## Negative-mode metabolite profiles of Corydalis yanhusuo mother and son bulbs at expansion and maturity

Corydalis yanhusuo is a medicinal plant of the poppy family whose bulbs are harvested for alkaloids. Mother bulbs form from the original stem, while son bulbs arise from axillary buds on rhizomes. Both bulb types were collected from field-grown plants during expansion (6 April) and at maturity (26 April). They were freeze-dried, extracted in 70% methanol and profiled by targeted MRM mass spectrometry in negative ion mode, which favours organic acids, sugars and fatty acids.

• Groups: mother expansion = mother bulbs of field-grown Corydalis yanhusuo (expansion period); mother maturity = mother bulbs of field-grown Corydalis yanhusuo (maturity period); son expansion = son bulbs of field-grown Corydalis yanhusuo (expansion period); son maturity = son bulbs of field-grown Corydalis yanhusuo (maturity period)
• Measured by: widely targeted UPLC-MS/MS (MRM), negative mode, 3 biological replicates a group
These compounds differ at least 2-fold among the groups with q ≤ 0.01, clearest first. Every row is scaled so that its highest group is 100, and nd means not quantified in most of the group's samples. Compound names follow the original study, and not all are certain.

• Quercetin 3-O-robinobioside (tentative) [mother expansion = 35, mother maturity = <1, son expansion = 100, son maturity = <1]
• 2-Hydroxyisocaproic acid (tentative) [mother expansion = 100, mother maturity = <1, son expansion = 82, son maturity = <1]
• 9-HpODE [mother expansion = <1, mother maturity = 41, son expansion = 100, son maturity = 81]
• 2-Hydroxy-4-methylpentanoic acid (tentative) [mother expansion = 63, mother maturity = 100, son expansion = <1, son maturity = 57]
• 2,2-Dimethylsuccinic acid [mother expansion = 75, mother maturity = 6, son expansion = 100, son maturity = 4]
• 7,8-DiHODE [mother expansion = 2, mother maturity = 40, son expansion = 100, son maturity = 77]
• 13-HpODE [mother expansion = 2, mother maturity = 39, son expansion = 100, son maturity = 80]
• Melezitose O-rhamnoside [mother expansion = 100, mother maturity = 1, son expansion = 65, son maturity = 1]
• Rutin (tentative) [mother expansion = 29, mother maturity = 3, son expansion = 100, son maturity = 3]
• dCMP [mother expansion = 26, mother maturity = 100, son expansion = 1, son maturity = 7]
• 2-Hydroxyhexadecanoic acid [mother expansion = 7, mother maturity = 39, son expansion = 20, son maturity = 100]
• N-Acetylglutamine [mother expansion = 35, mother maturity = 11, son expansion = 100, son maturity = 8]
• 4'-Hydroxyacetophenone (tentative) [mother expansion = 70, mother maturity = 3, son expansion = 100, son maturity = 7]
• Pantetheine [mother expansion = 68, mother maturity = 7, son expansion = 100, son maturity = 8]
• Phenylacetic acid (tentative) [mother expansion = 72, mother maturity = 3, son expansion = 100, son maturity = 6]
• N-(4-O-Glucosyl-E-feruloyl)tyramine [mother expansion = 21, mother maturity = 33, son expansion = 100, son maturity = 5]
• Picolinic acid [mother expansion = 42, mother maturity = 13, son expansion = 100, son maturity = 12]
• 3-Hydroxyisovaleric acid [mother expansion = 14, mother maturity = 24, son expansion = 100, son maturity = 45]
• Di-O-glucosylquinic acid [mother expansion = 98, mother maturity = 28, son expansion = 100, son maturity = 23]
• Trehalose 6-phosphate [mother expansion = 69, mother maturity = 18, son expansion = 100, son maturity = 20]
• Cyclic AMP [mother expansion = 37, mother maturity = 28, son expansion = 100, son maturity = 18]
• 9-Oxononanoic acid [mother expansion = 14, mother maturity = 46, son expansion = 25, son maturity = 100]
• Ricinoleic acid [mother expansion = 68, mother maturity = 23, son expansion = 100, son maturity = 22]
• 9,10-EpOME [mother expansion = 19, mother maturity = 68, son expansion = 60, son maturity = 100]
• Anthranilate-1-O-sophoroside [mother expansion = 26, mother maturity = 84, son expansion = 19, son maturity = 100]
• Salidroside [mother expansion = 28, mother maturity = 12, son expansion = 100, son maturity = 13]
• Fumaric acid [mother expansion = 94, mother maturity = 16, son expansion = 100, son maturity = 38]
• 2-Deoxyribose 5-phosphate (tentative) [mother expansion = 78, mother maturity = 14, son expansion = 100, son maturity = 37]
• 2-Oxoglutaric acid [mother expansion = 91, mother maturity = 24, son expansion = 100, son maturity = 28]
• cGMP [mother expansion = 42, mother maturity = 22, son expansion = 100, son maturity = 18]
• Ribulose 5-phosphate [mother expansion = 100, mother maturity = 19, son expansion = 84, son maturity = 28]
• 2-Deoxyribose 1-phosphate (tentative) [mother expansion = 60, mother maturity = 13, son expansion = 100, son maturity = 42]
• Phosphoethanolamine [mother expansion = 31, mother maturity = 26, son expansion = 100, son maturity = 23]
• 12,13-DiHOME [mother expansion = 17, mother maturity = 72, son expansion = 100, son maturity = 94]
• Rotundic acid (tentative) [mother expansion = 100, mother maturity = 20, son expansion = 98, son maturity = 26]
• 2alpha,3alpha,19alpha,23-Tetrahydroxy-12-ursen-28-oic acid [mother expansion = 79, mother maturity = 20, son expansion = 100, son maturity = 24]
• Ferulic acid [mother expansion = 13, mother maturity = 28, son expansion = 100, son maturity = 19]
• Inositol [mother expansion = 100, mother maturity = 10, son expansion = 39, son maturity = 21]
• UDP-xylose [mother expansion = 83, mother maturity = 31, son expansion = 100, son maturity = 27]
• 2alpha,3alpha,23-Trihydroxyolean-12-en-28-oic acid [mother expansion = 76, mother maturity = 30, son expansion = 100, son maturity = 29]
• 1-Eicosanol [mother expansion = 75, mother maturity = 24, son expansion = 100, son maturity = 31]
• Glycerophosphoinositol [mother expansion = 60, mother maturity = 15, son expansion = 100, son maturity = 22]
• Cannabisin D [mother expansion = 23, mother maturity = 100, son expansion = 81, son maturity = 96]
• Pinitol [mother expansion = 39, mother maturity = 29, son expansion = 100, son maturity = 22]
• 3-Hydroxybenzoic acid [mother expansion = 86, mother maturity = 28, son expansion = 100, son maturity = 21]
• Maslinic acid (tentative) [mother expansion = 100, mother maturity = 23, son expansion = 87, son maturity = 43]
• Canthoside A [mother expansion = 52, mother maturity = 19, son expansion = 100, son maturity = 74]
• N-Feruloyloctopamine [mother expansion = 16, mother maturity = 64, son expansion = 100, son maturity = 16]
• Tartaric acid [mother expansion = 55, mother maturity = 12, son expansion = 100, son maturity = 41]
• UDP [mother expansion = 75, mother maturity = 34, son expansion = 100, son maturity = 27]
• Syringaldehyde [mother expansion = 19, mother maturity = 24, son expansion = 100, son maturity = 28]
• 3,4-Dimethoxycinnamic acid [mother expansion = 13, mother maturity = 29, son expansion = 100, son maturity = 21]
• 12,13-EpOME [mother expansion = 23, mother maturity = 76, son expansion = 72, son maturity = 100]
• 2alpha,3alpha-Dihydroxyursolic acid (tentative) [mother expansion = 100, mother maturity = 22, son expansion = 97, son maturity = 31]
• Corosolic acid (tentative) [mother expansion = 100, mother maturity = 24, son expansion = 92, son maturity = 41]
• 1-O-Feruloylglucose [mother expansion = 70, mother maturity = 28, son expansion = 100, son maturity = 21]
• NADP+ [mother expansion = 63, mother maturity = 42, son expansion = 100, son maturity = 29]
• Hexadecanedioic acid [mother expansion = 21, mother maturity = 69, son expansion = 30, son maturity = 100]
• Adipic acid (tentative) [mother expansion = 42, mother maturity = 28, son expansion = 100, son maturity = 39]
• 5'-Methoxyisolariciresinol 9-O-glucoside [mother expansion = 36, mother maturity = 100, son expansion = 13, son maturity = 61]
• N-Acetylmethionine [mother expansion = 48, mother maturity = 84, son expansion = 100, son maturity = 33]
• 1-O-Gentisoyl glucoside (tentative) [mother expansion = 100, mother maturity = 90, son expansion = 46, son maturity = 26]
• 2-Acetyl-2-hydroxybutanoic acid [mother expansion = 43, mother maturity = 22, son expansion = 100, son maturity = 32]
• 2,3-Dihydroxy-12-ursen-28-oic acid (tentative) [mother expansion = 100, mother maturity = 29, son expansion = 98, son maturity = 46]
• 1-O-Galloylglucose [mother expansion = 100, mother maturity = 82, son expansion = 51, son maturity = 29]
• Salicylic acid [mother expansion = 49, mother maturity = 27, son expansion = 100, son maturity = 16]
• Ribitol [mother expansion = 52, mother maturity = 15, son expansion = 100, son maturity = 42]
• Vanillin [mother expansion = 30, mother maturity = 44, son expansion = 100, son maturity = 44]
• Tryptophan [mother expansion = 27, mother maturity = 100, son expansion = 48, son maturity = 82]
• Aminomalonic acid [mother expansion = 100, mother maturity = 33, son expansion = 66, son maturity = 36]
• Chlorogenic acid (tentative) [mother expansion = 100, mother maturity = 95, son expansion = 23, son maturity = 97]
• UMP [mother expansion = 51, mother maturity = 36, son expansion = 100, son maturity = 40]
• Methylmalonic acid (tentative) [mother expansion = 100, mother maturity = 34, son expansion = 66, son maturity = 39]
• Suberic acid [mother expansion = 23, mother maturity = 83, son expansion = 69, son maturity = 100]
• Ribose [mother expansion = 85, mother maturity = 21, son expansion = 100, son maturity = 33]
• 2-Benzothiazolinone [mother expansion = 41, mother maturity = 34, son expansion = 100, son maturity = 47]
• Abscisic acid [mother expansion = 33, mother maturity = 39, son expansion = 100, son maturity = 34]
• Gingerglycolipid A [mother expansion = 59, mother maturity = 34, son expansion = 100, son maturity = 42]
• Tachioside [mother expansion = 32, mother maturity = 29, son expansion = 100, son maturity = 26]
• 6-O-Caffeoylglucose (tentative) [mother expansion = 21, mother maturity = 31, son expansion = 100, son maturity = 15]
• Ayapin [mother expansion = 30, mother maturity = 56, son expansion = 46, son maturity = 100]
• Arabinose [mother expansion = 60, mother maturity = 23, son expansion = 43, son maturity = 100]
• Succinic acid (tentative) [mother expansion = 100, mother maturity = 35, son expansion = 69, son maturity = 40]
• 9,10,11-Trihydroxy-12-octadecenoic acid [mother expansion = 29, mother maturity = 55, son expansion = 100, son maturity = 79]
• Glucosamine 1-phosphate [mother expansion = 58, mother maturity = 36, son expansion = 100, son maturity = 41]
• Oleuropeic acid [mother expansion = 46, mother maturity = 24, son expansion = 100, son maturity = 48]
• 2-Hydroxy-9,12,15-octadecatrienoic acid [mother expansion = 26, mother maturity = 56, son expansion = 78, son maturity = 100]
• 9,10,13-Trihydroxy-11-octadecenoic acid [mother expansion = 33, mother maturity = 45, son expansion = 100, son maturity = 57]
• N-Acetylasparagine [mother expansion = 48, mother maturity = 85, son expansion = 44, son maturity = 100]
• 2-Methylglutaric acid (tentative) [mother expansion = 39, mother maturity = 68, son expansion = 78, son maturity = 100]
• N-Acetylglutamic acid [mother expansion = 43, mother maturity = 100, son expansion = 55, son maturity = 99]
• p-Coumaric acid 4-O-glucoside (tentative) [mother expansion = 78, mother maturity = 41, son expansion = 100, son maturity = 33]
• Eucommiol [mother expansion = 30, mother maturity = 67, son expansion = 48, son maturity = 100]
• Cynarin [mother expansion = 37, mother maturity = 80, son expansion = 100, son maturity = 54]
• Sorbitol [mother expansion = 36, mother maturity = 61, son expansion = 32, son maturity = 100]
• Arabinono-1,4-lactone [mother expansion = 97, mother maturity = 39, son expansion = 100, son maturity = 39]
• 9-HODE [mother expansion = 44, mother maturity = 77, son expansion = 77, son maturity = 100]
• Malonic acid [mother expansion = 44, mother maturity = 85, son expansion = 100, son maturity = 95]
• Salicylic acid 2-O-glucoside (tentative) [mother expansion = 49, mother maturity = 43, son expansion = 100, son maturity = 31]
• 13-HODE [mother expansion = 44, mother maturity = 84, son expansion = 76, son maturity = 100]
• Azelaic acid [mother expansion = 32, mother maturity = 64, son expansion = 48, son maturity = 100]
• Epigallocatechin gallate (tentative) [mother expansion = 82, mother maturity = 85, son expansion = 37, son maturity = 100]
• N-Acetylaspartic acid [mother expansion = 43, mother maturity = 100, son expansion = 79, son maturity = 27]
• 3-Hydroxybutyric acid [mother expansion = 45, mother maturity = 88, son expansion = 100, son maturity = 95]
• 3-Epiursolic acid (tentative) [mother expansion = 100, mother maturity = 37, son expansion = 90, son maturity = 60]
• Ethylmalonic acid [mother expansion = 44, mother maturity = 37, son expansion = 49, son maturity = 100]
• Trehalose (tentative) [mother expansion = 76, mother maturity = 84, son expansion = 38, son maturity = 100]
• 4-Hydroxybenzaldehyde [mother expansion = 44, mother maturity = 67, son expansion = 86, son maturity = 100]
• Galactitol (tentative) [mother expansion = 46, mother maturity = 83, son expansion = 39, son maturity = 100]
• Benzyl primeveroside (tentative) [mother expansion = 91, mother maturity = 71, son expansion = 100, son maturity = 40]
• Glucose (tentative) [mother expansion = 87, mother maturity = 32, son expansion = 100, son maturity = 47]
• Isomaltulose (tentative) [mother expansion = 80, mother maturity = 81, son expansion = 45, son maturity = 100]
• Xanthosine [mother expansion = 50, mother maturity = 97, son expansion = 100, son maturity = 88]
• Maltose (tentative) [mother expansion = 64, mother maturity = 88, son expansion = 45, son maturity = 100]
• 8-Hydroxyguanosine [mother expansion = 49, mother maturity = 100, son expansion = 46, son maturity = 91]
• 5-Acetamidopentanoic acid [mother expansion = 58, mother maturity = 100, son expansion = 58, son maturity = 38]
• 2,3-Dihydroxy-3-methylbutanoic acid [mother expansion = 100, mother maturity = 42, son expansion = 74, son maturity = 66]
• Mannitol (tentative) [mother expansion = 37, mother maturity = 55, son expansion = 37, son maturity = 100]
• Lactobiose (tentative) [mother expansion = 78, mother maturity = 82, son expansion = 50, son maturity = 100]
• Alanyl-alanine [mother expansion = 87, mother maturity = 100, son expansion = 47, son maturity = 53]
• Gallocatechin 3-O-gallate (tentative) [mother expansion = 83, mother maturity = 89, son expansion = 49, son maturity = 100]

Oxidised linoleic acid derivatives (9-HpODE, 13-HpODE, 7,8-DiHODE) are barely detected in expanding mother bulbs and are highest in son bulbs, at both stages. The TCA-cycle acids fumarate and 2-oxoglutarate are high in both bulb types during expansion and fall at maturity. Rutin and other flavonol glycosides are concentrated in expanding son bulbs.